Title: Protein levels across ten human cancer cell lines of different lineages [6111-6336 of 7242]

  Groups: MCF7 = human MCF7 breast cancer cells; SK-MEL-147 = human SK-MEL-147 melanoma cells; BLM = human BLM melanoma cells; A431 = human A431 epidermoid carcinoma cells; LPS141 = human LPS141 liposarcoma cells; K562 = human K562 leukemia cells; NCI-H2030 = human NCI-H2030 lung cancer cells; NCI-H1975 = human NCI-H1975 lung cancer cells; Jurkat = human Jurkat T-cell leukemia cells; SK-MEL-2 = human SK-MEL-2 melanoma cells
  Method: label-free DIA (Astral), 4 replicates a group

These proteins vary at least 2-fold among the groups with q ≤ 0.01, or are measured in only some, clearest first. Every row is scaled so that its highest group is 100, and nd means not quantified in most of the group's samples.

Gene,Name,MCF7,SK-MEL-147,BLM,A431,LPS141,K562,NCI-H2030,NCI-H1975,Jurkat,SK-MEL-2
CLUAP1,Clusterin-associated protein 1,44,nd,67,100,37,41,32,53,35,50
AP3M2,AP-3 complex subunit mu-2,61,99,45,99,100,53,63,86,47,51
ADCK5,Uncharacterized aarF domain-containing protein kinase 5,100,23,nd,18,29,nd,18,17,24,nd
KDM2B,Lysine-specific demethylase 2B,79,67,63,62,53,86,37,59,100,44
CFAP45,Cilia- and flagella-associated protein 45,34,nd,nd,50,69,63,100,nd,87,69
ABCA3,Phospholipid-transporting ATPase ABCA3,100,nd,75,nd,nd,56,32,51,nd,nd
GINS2,DNA replication complex GINS protein PSF2,57,74,77,100,68,85,65,74,89,49
SH2D5,SH2 domain-containing protein 5,nd,32,68,100,50,nd,52,nd,24,nd
TBC1D8,TBC1 domain family member 8,38,nd,26,nd,39,nd,100,nd,nd,nd
KBTBD8,Kelch repeat and BTB domain-containing protein 8,nd,19,nd,nd,32,nd,nd,nd,100,nd
ALMS1,Centrosome-associated protein ALMS1,48,48,45,62,67,40,100,56,67,54
AEN,Apoptosis-enhancing nuclease,26,100,54,nd,90,nd,nd,nd,nd,51
PAGR1,PAXIP1-associated glutamate-rich protein 1,100,32,27,91,76,72,48,49,78,39
MAP2K5,Dual specificity mitogen-activated protein kinase kinase 5,32,57,48,56,63,100,43,31,91,87
ZNRF1,E3 ubiquitin-protein ligase ZNRF1,100,nd,nd,nd,nd,nd,27,nd,37,nd
ZNF121,Zinc finger protein 121,33,100,51,37,42,48,62,80,54,49
ODF2,Outer dense fiber protein 2,73,49,76,95,93,57,71,100,90,47
FZD7,Frizzled-7,34,nd,63,51,71,nd,30,100,nd,55
PPP1R14C,Protein phosphatase 1 regulatory subunit 14C,nd,nd,nd,99,96,100,nd,nd,nd,26
GCHFR,GTP cyclohydrolase 1 feedback regulatory protein,nd,nd,nd,nd,nd,21,100,nd,nd,nd
TM9SF3,Transmembrane 9 superfamily member 3,100,82,54,86,94,43,56,72,69,66
ATG14,Beclin 1-associated autophagy-related key regulator,28,59,44,36,34,nd,72,54,28,100
HERPUD1,Homocysteine-responsive endoplasmic reticulum-resident ubiquitin-like domain member 1 protein,37,100,68,41,73,59,51,61,62,42
EMC4,ER membrane protein complex subunit 4,100,56,53,53,67,59,55,60,49,59
ANAPC5,Anaphase-promoting complex subunit 5,74,57,59,100,48,96,72,67,69,82
MLX,Max-like protein X,71,51,40,43,45,63,63,58,100,90
LLPH,Protein LLP homolog,80,100,84,66,76,54,65,44,68,90
POLR1H,DNA-directed RNA polymerase I subunit RPA12,nd,77,83,62,42,39,58,44,71,100
FBXO28,F-box only protein 28,75,100,76,62,78,37,52,57,88,74
TTC9C,Tetratricopeptide repeat protein 9C,48,33,29,38,43,45,37,100,50,35
TMEM120A,Transmembrane protein 120A,95,41,38,nd,47,80,100,80,43,82
MATN2,Matrilin-2,nd,nd,29,83,30,nd,nd,nd,nd,100
PTPRA,Receptor-type tyrosine-protein phosphatase alpha,71,55,nd,71,43,91,50,100,87,50
ZNF184,Zinc finger protein 184,nd,53,54,nd,46,99,56,31,100,37
MON1B,Vacuolar fusion protein MON1 homolog B,76,49,78,58,44,88,90,70,100,76
SKA2,Spindle and kinetochore-associated protein 2,34,47,100,64,53,79,50,59,53,23
RILP,Rab-interacting lysosomal protein,nd,nd,nd,nd,nd,100,49,46,nd,nd
FBXO44,F-box only protein 44,55,45,34,nd,39,34,73,100,66,38
POP7,Ribonuclease P protein subunit p20,87,35,100,78,40,73,85,63,61,77
RAB33B,Ras-related protein Rab-33B,100,57,61,50,65,65,48,65,68,49
ZFYVE19,Abscission/NoCut checkpoint regulator,71,74,35,45,56,61,100,54,57,84
WDR59,GATOR2 complex protein WDR59,79,61,80,91,45,100,96,78,97,73
ZBTB9,Zinc finger and BTB domain-containing protein 9,51,100,57,43,72,34,59,71,57,49
USP30,Ubiquitin carboxyl-terminal hydrolase 30,100,45,59,68,49,76,44,55,97,49
FLI1,Friend leukemia integration 1 transcription factor,nd,30,nd,nd,65,nd,nd,nd,100,nd
GCH1,GTP cyclohydrolase 1,34,nd,nd,nd,nd,nd,76,nd,100,nd
GPKOW,G-patch domain and KOW motifs-containing protein,60,66,52,100,68,98,49,87,98,55
TBC1D31,TBC1 domain family member 31,nd,54,nd,60,35,100,64,17,47,nd
DOCK4,Dedicator of cytokinesis protein 4,nd,47,100,nd,42,nd,nd,44,nd,95
CBLL1,E3 ubiquitin-protein ligase Hakai,56,49,57,56,50,100,62,60,71,71
PABIR2,PABIR family member 2,35,nd,nd,nd,nd,nd,nd,100,nd,nd
HNMT,Histamine N-methyltransferase,48,60,nd,nd,57,29,nd,45,nd,100
SECISBP2L,Selenocysteine insertion sequence-binding protein 2-like,57,100,73,36,87,36,91,61,33,90
PGGHG,Protein-glucosylgalactosylhydroxylysine glucosidase,nd,59,nd,71,27,100,40,nd,81,nd
KRTCAP3,Keratinocyte-associated protein 3,29,nd,nd,100,nd,nd,nd,nd,nd,nd
FAAP100,Fanconi anemia core complex-associated protein 100,87,40,56,47,72,100,43,64,71,55
CHSY1,Chondroitin sulfate synthase 1,48,69,24,nd,100,30,33,69,25,48
COL1A2,Collagen alpha-2(I) chain,nd,nd,nd,nd,100,nd,nd,53,nd,nd
RELB,Transcription factor RelB,nd,nd,51,100,57,nd,92,40,43,56
CLTA,Clathrin light chain A,96,47,87,68,89,100,63,53,52,77
RAE1,mRNA export factor RAE1,74,78,84,49,61,100,81,53,88,70
OSBPL6,Oxysterol-binding protein-related protein 6,nd,77,100,nd,60,83,51,64,nd,40
ACTN2,Alpha-actinin-2,90,100,56,70,78,49,51,97,15,63
SLC15A4,Solute carrier family 15 member 4,87,59,63,44,100,nd,37,49,41,76
DBI,Acyl-CoA-binding protein,100,18,43,38,25,19,46,28,28,35
ALG11,"GDP-Man:Man(3)GlcNAc(2)-PP-Dol alpha-1,2-mannosyltransferase",81,79,62,64,97,59,76,39,100,53
PAX6,Paired box protein Pax-6,nd,100,nd,nd,nd,23,nd,nd,nd,nd
CDC40,Pre-mRNA-processing factor 17,63,55,66,58,75,55,71,44,100,80
FBLN1,Fibulin-1,nd,nd,nd,100,34,nd,28,nd,nd,nd
MAFK,Transcription factor MafK,nd,61,33,17,27,nd,nd,nd,100,nd
HSP90AA2P,Heat shock protein HSP 90-alpha A2,nd,27,34,100,53,25,nd,28,95,25
ASTE1,Single-strand DNA endonuclease ASTE1,nd,60,66,100,50,44,25,49,55,48
SHQ1,Protein SHQ1 homolog,18,36,16,23,67,nd,36,37,100,64
TMEM9B,Transmembrane protein 9B,24,56,57,31,45,41,35,47,23,100
GPANK1,G patch domain and ankyrin repeat-containing protein 1,nd,100,42,29,45,66,83,30,50,65
TOPORS,E3 ubiquitin-protein ligase Topors,42,41,75,53,58,37,27,37,100,46
ZNG1B/ZNG1A,Zinc-regulated GTPase metalloprotein activator 1B,100,nd,69,82,44,69,42,32,80,33
SETD6,N-lysine methyltransferase SETD6,nd,66,nd,nd,nd,37,34,nd,nd,100
ZDHHC17,Palmitoyltransferase ZDHHC17,43,67,34,38,77,48,42,49,100,69
SOD1,Superoxide dismutase [Cu-Zn],61,35,41,55,43,100,68,47,72,57
ECM1,Extracellular matrix protein 1,nd,100,45,71,89,65,nd,nd,nd,66
ARR3,Arrestin-C,100,nd,nd,nd,nd,51,nd,71,nd,23
TRAK2,Trafficking kinesin-binding protein 2,28,nd,nd,nd,nd,nd,21,30,nd,100
CD68,Macrosialin,nd,nd,nd,84,nd,nd,100,24,nd,nd
SCAND1,SCAN domain-containing protein 1,nd,23,46,nd,28,nd,100,nd,nd,31
LCOR,Ligand-dependent corepressor,93,73,76,82,56,68,56,91,100,48
BTBD8,BTB/POZ domain-containing protein 8,nd,nd,nd,100,nd,nd,31,nd,nd,nd
SIGIRR,Single Ig IL-1-related receptor,100,nd,nd,32,nd,nd,nd,nd,nd,nd
PCBP2,Poly(rC)-binding protein 2,99,100,92,89,85,45,66,95,94,76
TBCA,Tubulin-specific chaperone A,90,71,100,73,68,76,69,40,95,60
TSSC4,U5 small nuclear ribonucleoprotein TSSC4,71,97,100,45,79,69,53,92,88,61
SGCD,Delta-sarcoglycan,nd,nd,nd,nd,38,nd,nd,nd,nd,100
TBC1D30,TBC1 domain family member 30,100,nd,nd,32,42,nd,nd,nd,nd,nd
TWNK,Twinkle mtDNA helicase,48,91,84,51,52,56,49,70,54,100
MOCS1,Molybdenum cofactor biosynthesis protein 1,nd,nd,nd,nd,28,nd,nd,nd,100,37
PHF23,PHD finger protein 23,81,84,69,41,61,49,76,100,77,76
RIN3,Ras and Rab interactor 3,nd,100,93,54,71,nd,nd,61,59,32
ANKRD11,Ankyrin repeat domain-containing protein 11,42,68,50,39,69,69,57,59,100,59
SPHK1,Sphingosine kinase 1,nd,41,95,35,78,56,nd,100,nd,67
VKORC1L1,Vitamin K epoxide reductase complex subunit 1-like protein 1,100,32,56,56,40,52,54,85,42,56
GATAD1,GATA zinc finger domain-containing protein 1,75,59,42,48,31,53,52,65,29,100
EXT1,Exostosin-1,nd,48,51,48,100,nd,32,60,nd,46
HYPK,Huntingtin-interacting protein K,44,66,57,46,40,100,43,44,45,45
CAB39L,Calcium-binding protein 39-like,75,55,100,69,51,43,32,74,69,33
OFD1,Centriole and centriolar satellite protein OFD1,45,69,55,68,41,67,100,76,nd,73
CT83,Kita-kyushu lung cancer antigen 1,36,nd,nd,nd,nd,nd,nd,100,nd,nd
ZDHHC24,Probable palmitoyltransferase ZDHHC24,45,nd,nd,18,nd,nd,nd,100,35,nd
TMEM106B,Transmembrane protein 106B,50,48,65,81,100,97,98,92,59,75
TPT1,Translationally-controlled tumor protein,97,100,83,76,75,36,62,48,86,42
MTNAP1,Mitochondrial nucleoid-associated protein 1,63,56,73,51,100,81,39,41,58,74
MPV17,Mitochondrial inner membrane protein Mpv17,100,27,27,nd,33,nd,61,20,nd,nd
FRRS1L,DOMON domain-containing protein FRRS1L,100,78,33,25,33,30,35,48,56,65
OPA3,Optic atrophy 3 protein,61,75,100,57,77,92,66,39,31,69
TMEM115,Transmembrane protein 115,60,66,95,41,81,49,50,90,49,100
MBIP,MAP3K12-binding inhibitory protein 1,43,55,100,47,77,45,47,74,66,71
DCUN1D3,DCN1-like protein 3,70,64,66,76,100,41,84,84,51,93
BNIP2,BCL2/adenovirus E1B 19 kDa protein-interacting protein 2,46,55,56,58,97,100,63,27,57,65
TRAPPC2/TRAPPC2B,Trafficking protein particle complex subunit 2,89,72,66,79,87,35,49,71,100,98
NPRL3,GATOR1 complex protein NPRL3,57,59,76,100,53,41,90,51,81,79
SLC35F6,Solute carrier family 35 member F6,76,52,55,63,100,61,88,54,51,47
MCOLN3,Mucolipin-3,46,nd,100,nd,48,42,60,92,47,75
MRPL33,Large ribosomal subunit protein bL33m,54,56,60,72,42,84,75,100,54,60
POLR2H,"DNA-directed RNA polymerases I, II, and III subunit RPABC3",80,88,81,91,59,44,70,78,86,100
RAN,GTP-binding nuclear protein Ran,59,50,66,61,56,100,46,48,72,50
ISG20L2,Interferon-stimulated 20 kDa exonuclease-like 2,49,87,100,63,55,67,91,46,62,83
CMTM6,CKLF-like MARVEL transmembrane domain-containing protein 6,nd,57,46,76,100,39,47,51,25,41
DYNLRB1,Dynein light chain roadblock-type 1,69,70,69,38,65,20,100,62,30,48
PLAT,Tissue-type plasminogen activator,nd,80,nd,28,42,nd,nd,nd,nd,100
PRR5L,Proline-rich protein 5-like,nd,nd,100,nd,52,nd,nd,25,nd,nd
ADAP1,Arf-GAP with dual PH domain-containing protein 1,100,nd,nd,33,nd,nd,33,nd,nd,nd
BCAS2,Pre-mRNA-splicing factor SPF27,75,81,70,85,100,71,68,60,65,47
MCRS1,Microspherule protein 1,70,68,47,45,69,65,36,31,100,55
EWSR1,RNA-binding protein EWS,65,74,76,56,100,81,71,53,73,49
NUDT18,8-oxo-dGDP phosphatase NUDT18,100,45,nd,36,25,39,40,50,90,36
SP2,Transcription factor Sp2,77,67,46,53,100,63,43,47,60,56
EYA4,Protein phosphatase EYA4,nd,nd,nd,nd,37,nd,100,nd,nd,nd
PCDHA10,Protocadherin alpha-10,nd,nd,nd,40,70,44,100,nd,44,25
CNOT11,CCR4-NOT transcription complex subunit 11,68,79,69,81,59,100,60,57,92,48
CDK7,Cyclin-dependent kinase 7,50,77,66,59,58,53,100,71,76,97
PRXL2C,Peroxiredoxin-like 2C,nd,52,53,41,39,nd,36,100,nd,33
SMUG1,Single-strand selective monofunctional uracil DNA glycosylase,78,56,nd,nd,47,81,nd,nd,24,100
ZNF740,Zinc finger protein 740,77,81,55,49,50,87,35,42,100,58
PHF10,PHD finger protein 10,64,55,59,42,57,100,94,45,94,90
RGS20,Regulator of G-protein signaling 20,nd,56,29,nd,nd,nd,65,nd,nd,100
EBNA1BP2,Probable rRNA-processing protein EBP2,47,73,61,76,76,100,81,48,66,48
ZBTB1,Zinc finger and BTB domain-containing protein 1,72,97,68,35,85,100,89,90,53,67
NAA20,N-alpha-acetyltransferase 20,87,72,100,53,55,65,80,75,45,61
COX20,"Cytochrome c oxidase assembly protein COX20, mitochondrial",75,80,63,64,48,100,86,73,47,86
PDK2,"[Pyruvate dehydrogenase (acetyl-transferring)] kinase isozyme 2, mitochondrial",89,nd,74,87,100,nd,55,95,64,39
CASP3,Caspase-3,nd,97,66,69,100,85,74,49,96,65
JARID2,Protein Jumonji,70,51,32,40,38,63,35,38,100,90
ZFP1,Zinc finger protein 1 homolog,47,64,50,nd,nd,37,25,37,100,nd
DNAJC14,DnaJ homolog subfamily C member 14,100,78,59,96,32,90,61,37,71,96
LAMTOR5,Ragulator complex protein LAMTOR5,80,76,67,97,72,100,80,69,43,61
KLHDC3,Kelch domain-containing protein 3,55,60,43,82,64,48,100,59,47,57
FHIP2B,FHF complex subunit HOOK-interacting protein 2B,100,54,51,35,71,nd,77,96,66,45
DENND6A,Protein DENND6A,56,63,44,87,100,73,94,88,93,75
PPP1R16A,Protein phosphatase 1 regulatory subunit 16A,90,38,43,87,nd,100,40,31,nd,57
RFC4,Replication factor C subunit 4,49,58,67,100,48,99,58,91,80,84
NRGN,Neurogranin,nd,80,100,nd,73,nd,nd,55,24,nd
MAP3K2,Mitogen-activated protein kinase kinase kinase 2,96,56,79,96,65,45,78,89,100,78
NOC2L,Nucleolar complex protein 2 homolog,47,92,88,72,70,85,75,45,66,100
TMEM161A,Transmembrane protein 161A,33,38,40,54,39,100,70,75,89,51
MIGA2,Mitoguardin 2,100,nd,64,nd,nd,71,26,53,nd,48
B4GALT3,"Beta-1,4-galactosyltransferase 3",51,53,47,42,100,75,72,61,45,30
C1GALT1C1,C1GALT1-specific chaperone 1,34,84,46,78,90,nd,46,93,nd,100
MCOLN1,Mucolipin-1,nd,93,83,44,93,nd,33,50,nd,100
MTX3,Metaxin-3,53,100,42,51,80,nd,67,54,nd,80
CAMKK1,Calcium/calmodulin-dependent protein kinase kinase 1,nd,nd,35,27,100,35,nd,39,46,nd
CERS4,Ceramide synthase 4,100,nd,nd,nd,nd,nd,nd,26,nd,34
RAB5C,Ras-related protein Rab-5C,66,65,49,100,54,48,82,45,43,86
KCNQ5,Potassium voltage-gated channel subfamily KQT member 5,nd,nd,100,nd,32,nd,27,44,nd,46
FLYWCH1,FLYWCH-type zinc finger-containing protein 1,100,58,nd,nd,69,95,83,nd,nd,33
VPS72,Vacuolar protein sorting-associated protein 72 homolog,73,100,99,51,49,64,55,61,68,82
CLNS1A,Methylosome subunit pICln,nd,53,47,31,34,100,29,44,40,35
FUT11,GDP-fucose protein O-fucosyltransferase 4,73,86,53,nd,100,30,75,57,nd,68
PIAS2,E3 SUMO-protein ligase PIAS2,nd,68,86,50,49,42,41,55,100,73
CCDC14,Coiled-coil domain-containing protein 14,nd,32,50,99,50,nd,nd,56,64,100
TRMU,Mitochondrial tRNA-specific 2-thiouridylase 1,64,64,82,84,42,80,76,55,100,71
ZNF445,Zinc finger protein 445,nd,39,33,37,54,100,nd,27,62,25
TMEM59,Transmembrane protein 59,91,78,100,81,86,33,nd,nd,nd,78
COX17,Cytochrome c oxidase copper chaperone,100,57,67,74,64,89,52,49,50,78
PAG1,Phosphoprotein associated with glycosphingolipid-enriched microdomains 1,nd,51,nd,nd,49,nd,nd,34,65,100
NAA80,N-alpha-acetyltransferase 80,nd,56,31,nd,nd,52,34,100,39,50
FUNDC1,FUN14 domain-containing protein 1,100,34,31,56,38,41,48,59,40,41
PRDM2,PR domain zinc finger protein 2,55,60,83,41,100,79,37,42,49,58
OVOS1,Ovostatin homolog 1,nd,39,nd,74,70,100,nd,49,nd,51
DZIP3,E3 ubiquitin-protein ligase DZIP3,37,52,nd,50,nd,nd,64,100,45,38
ISY1,Pre-mRNA-splicing factor ISY1 homolog,49,55,45,59,90,62,61,50,100,36
MELK,Maternal embryonic leucine zipper kinase,41,52,100,68,37,59,37,58,62,49
TRIM6,Tripartite motif-containing protein 6,nd,nd,nd,nd,nd,25,100,nd,nd,nd
FREM2,FRAS1-related extracellular matrix protein 2,100,nd,nd,nd,nd,nd,32,nd,nd,nd
BARD1,BRCA1-associated RING domain protein 1,39,58,67,58,70,56,69,54,100,67
ATG4C,Cysteine protease ATG4C,37,100,65,63,52,77,23,41,68,61
POLL,DNA polymerase lambda,100,33,48,58,54,47,61,52,33,94
PROSER1,Proline and serine-rich protein 1,100,94,59,52,56,56,48,nd,84,24
DCAF16,DDB1- and CUL4-associated factor 16,25,90,67,25,25,100,nd,nd,34,39
WASHC1/WASH2P/WASH3P,WASH complex subunit 1,100,66,58,93,71,59,45,67,64,74
NUP42,Nucleoporin NUP42,49,49,60,87,41,100,58,79,59,69
FOCAD,Focadhesin,44,56,83,73,65,100,50,32,88,62
IPP,Actin-binding protein IPP,55,nd,56,58,51,30,100,69,nd,nd
MAD2L2,Mitotic spindle assembly checkpoint protein MAD2B,42,53,80,52,100,48,68,38,81,41
FZD2,Frizzled-2,nd,23,41,70,31,nd,50,100,nd,nd
MINDY2,Ubiquitin carboxyl-terminal hydrolase MINDY-2,nd,nd,33,91,100,50,62,nd,89,70
ORMDL2,ORM1-like protein 2,nd,100,37,86,47,nd,52,72,28,70
TPM2,Tropomyosin beta chain,nd,49,nd,75,99,nd,100,nd,nd,nd
TMEM67,Meckelin,nd,nd,nd,100,36,21,84,nd,nd,nd
ADNP2,Activity-dependent neuroprotector homeobox protein 2,79,86,68,75,79,49,50,71,100,56
SPOP,Speckle-type POZ protein,59,75,60,62,100,43,51,74,100,46
PEX11A,Peroxisomal membrane protein 11A,100,nd,nd,52,nd,nd,nd,nd,20,nd
PAFAH1B2,Platelet-activating factor acetylhydrolase IB subunit alpha2,52,82,100,40,76,62,79,92,41,55
C2orf69,Mitochondrial protein C2orf69,66,63,100,38,48,47,82,58,55,75
CAPN15,Calpain-15,96,70,44,72,54,100,49,39,39,60
CLDND1,Claudin domain-containing protein 1,52,76,85,98,100,63,69,91,53,43
FURIN,Furin,nd,51,nd,54,100,82,39,nd,nd,36
UNC119,Protein unc-119 homolog A,100,55,54,87,51,34,79,52,60,49
SCNM1,Sodium channel modifier 1,37,99,100,51,67,63,85,51,56,64
ATG12,Ubiquitin-like protein ATG12,100,67,86,41,90,71,74,84,80,94
SAC3D1,SAC3 domain-containing protein 1,49,83,65,79,70,57,65,43,100,46
DNPH1,5-hydroxymethyl-dUMP N-hydrolase,90,50,33,100,32,93,89,55,44,43
PLCL2,Inactive phospholipase C-like protein 2,nd,35,45,nd,49,nd,nd,nd,100,42
UBE2I,SUMO-conjugating enzyme UBC9,60,43,47,74,52,100,62,54,78,64
CASP4,Caspase-4,nd,43,58,100,96,nd,nd,76,nd,59
YBX3,Y-box-binding protein 3,42,66,100,75,80,46,97,63,81,39
KIZ,Centrosomal protein kizuna,nd,nd,34,100,nd,nd,nd,nd,nd,nd
PAAT,ATPase PAAT,52,48,63,57,100,52,47,70,82,59